Plasma metabolite levels in lean human adults and in obese adults with or without peripheral neuropathy

Plasma from lean controls and from obese adults with or without peripheral neuropathy was profiled by untargeted LC-MS/MS metabolomics, with reverse phase chromatography and positive electrospray ionization. The design separates metabolic differences tied to obesity from those tied to neuropathy within the obese group. The groups may also differ in diet, diabetes status and medication.

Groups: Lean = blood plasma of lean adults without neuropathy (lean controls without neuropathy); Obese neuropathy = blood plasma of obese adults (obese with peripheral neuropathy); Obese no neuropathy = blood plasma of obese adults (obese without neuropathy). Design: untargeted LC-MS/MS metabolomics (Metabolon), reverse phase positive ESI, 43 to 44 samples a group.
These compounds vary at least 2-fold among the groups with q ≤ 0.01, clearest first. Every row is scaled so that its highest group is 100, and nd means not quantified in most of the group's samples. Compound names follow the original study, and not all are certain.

Cinnamoylglycine: Lean = 100, Obese neuropathy = 28, Obese no neuropathy = 10; Glutamic acid: Lean = 41, Obese neuropathy = 99, Obese no neuropathy = 100; 3-Phenylpropanoic acid: Lean = 100, Obese neuropathy = 27, Obese no neuropathy = 16; Formiminoglutamic acid: Lean = 36, Obese neuropathy = 97, Obese no neuropathy = 100; beta-Sitosterol: Lean = 100, Obese neuropathy = 25, Obese no neuropathy = 26; Guanidoacetic acid: Lean = 100, Obese neuropathy = 8, Obese no neuropathy = 8; beta-Cryptoxanthin: Lean = 100, Obese neuropathy = 32, Obese no neuropathy = 37; Linoleoylcholine (tentative): Lean = 100, Obese neuropathy = 37, Obese no neuropathy = 21; Metabolonic lactone sulfate: Lean = 28, Obese neuropathy = 88, Obese no neuropathy = 100; gamma-Glutamylvaline: Lean = 40, Obese neuropathy = 100, Obese no neuropathy = 96; Indolepropionic acid: Lean = 100, Obese neuropathy = 29, Obese no neuropathy = 27; Hydantoin-5-propionic acid: Lean = 37, Obese neuropathy = 100, Obese no neuropathy = 94; Cortolone glucuronide: Lean = 46, Obese neuropathy = 100, Obese no neuropathy = 90; Quinolinic acid: Lean = 37, Obese neuropathy = 80, Obese no neuropathy = 100; 4-Ethylcatechol sulfate: Lean = 100, Obese neuropathy = 35, Obese no neuropathy = 14; CAR 6:0;DC: Lean = 39, Obese neuropathy = 91, Obese no neuropathy = 100; S-Allylcysteine: Lean = 100, Obese neuropathy = 39, Obese no neuropathy = 8; Carotene diol: Lean = 100, Obese neuropathy = 48, Obese no neuropathy = 45; Oleoylcholine: Lean = 100, Obese neuropathy = 43, Obese no neuropathy = 31; CAR 4:0;OH: Lean = 33, Obese neuropathy = 87, Obese no neuropathy = 100; Methyl glucopyranoside: Lean = 100, Obese neuropathy = 43, Obese no neuropathy = 38; Alliin: Lean = 100, Obese neuropathy = 58, Obese no neuropathy = 11; Palmitoylcholine: Lean = 100, Obese neuropathy = 45, Obese no neuropathy = 32.
1-Carboxyethylleucine: Lean = 44, Obese neuropathy = 100, Obese no neuropathy = 96; Stearoylcholine (tentative): Lean = 100, Obese neuropathy = 42, Obese no neuropathy = 31; Ethyl alpha-glucopyranoside: Lean = 100, Obese neuropathy = 33, Obese no neuropathy = 30; Docosahexaenoylcholine: Lean = 100, Obese neuropathy = 43, Obese no neuropathy = 31; CAR 8:0;DC: Lean = 23, Obese neuropathy = 100, Obese no neuropathy = 61; Dihydroorotic acid: Lean = 25, Obese neuropathy = 100, Obese no neuropathy = 76; 2,3-Dihydroxybutyric acid: Lean = 46, Obese neuropathy = 76, Obese no neuropathy = 100; Deoxycholic acid sulfate (tentative): Lean = 33, Obese neuropathy = 100, Obese no neuropathy = 68; 4-Hydroxycoumarin: Lean = 100, Obese neuropathy = 40, Obese no neuropathy = 18; Hexanoylglutamine: Lean = 39, Obese neuropathy = 100, Obese no neuropathy = 95; Phytanic acid: Lean = 100, Obese neuropathy = 62, Obese no neuropathy = 50; 4-Acetylcatechol sulfate: Lean = 100, Obese neuropathy = 73, Obese no neuropathy = 37; 3-Hydroxyadipic acid (tentative): Lean = 46, Obese neuropathy = 85, Obese no neuropathy = 100; Hydroxy-CMPF (tentative): Lean = 100, Obese neuropathy = 32, Obese no neuropathy = 33; Dihomo-linolenoylcholine: Lean = 100, Obese neuropathy = 59, Obese no neuropathy = 41; Ethylparaben sulfate: Lean = 100, Obese neuropathy = 34, Obese no neuropathy = 34; Salicyluric acid glucuronide (tentative): Lean = 33, Obese neuropathy = 100, Obese no neuropathy = 33; Isoursodeoxycholic acid: Lean = 34, Obese neuropathy = 64, Obese no neuropathy = 100; 3-Methylxanthine: Lean = 100, Obese neuropathy = 51, Obese no neuropathy = 38; 5-(Galactosylhydroxy)lysine: Lean = 43, Obese neuropathy = 90, Obese no neuropathy = 100; 7-Methylxanthine: Lean = 100, Obese neuropathy = 42, Obese no neuropathy = 41; 14-HDoHE or 17-HDoHE: Lean = 100, Obese neuropathy = 47, Obese no neuropathy = 53; 3-Hydroxypyridine sulfate: Lean = 100, Obese neuropathy = 75, Obese no neuropathy = 33.
Deoxycholic acid glucuronide: Lean = 42, Obese neuropathy = 100, Obese no neuropathy = 74; 4-Vinylphenol sulfate: Lean = 100, Obese neuropathy = 42, Obese no neuropathy = 35; Dihydrocaffeic acid sulfate: Lean = 100, Obese neuropathy = 93, Obese no neuropathy = 30; Lithocholic acid sulfate: Lean = 37, Obese neuropathy = 100, Obese no neuropathy = 50; Trigonelline: Lean = 100, Obese neuropathy = 72, Obese no neuropathy = 42; 4-Acetylphenol sulfate: Lean = 100, Obese neuropathy = 46, Obese no neuropathy = 44; 2-Aminooctanoic acid: Lean = 100, Obese neuropathy = 51, Obese no neuropathy = 40; Glycoursodeoxycholic acid: Lean = 40, Obese neuropathy = 67, Obese no neuropathy = 100; Glycocholic acid: Lean = 43, Obese neuropathy = 90, Obese no neuropathy = 100; Theobromine: Lean = 100, Obese neuropathy = 58, Obese no neuropathy = 48; Glycohyocholic acid: Lean = 100, Obese neuropathy = 42, Obese no neuropathy = 60; 16alpha-Hydroxy-DHEA 3-sulfate: Lean = 47, Obese neuropathy = 66, Obese no neuropathy = 100; Hippuric acid: Lean = 100, Obese neuropathy = 81, Obese no neuropathy = 48.

Markers of plant-rich diets and gut microbial metabolism are highest in the lean group, including beta-cryptoxanthin, carotene diol, cinnamoylglycine and indolepropionic acid. Glutamic acid, gamma-glutamylvaline and 1-carboxyethylleucine are higher in both obese groups, matching patterns often linked to obesity and insulin resistance. The two obese groups mostly track each other, so most of these differences relate to obesity and not to neuropathy; several acylcholines that peak in the lean group are known to be sensitive to sample handling.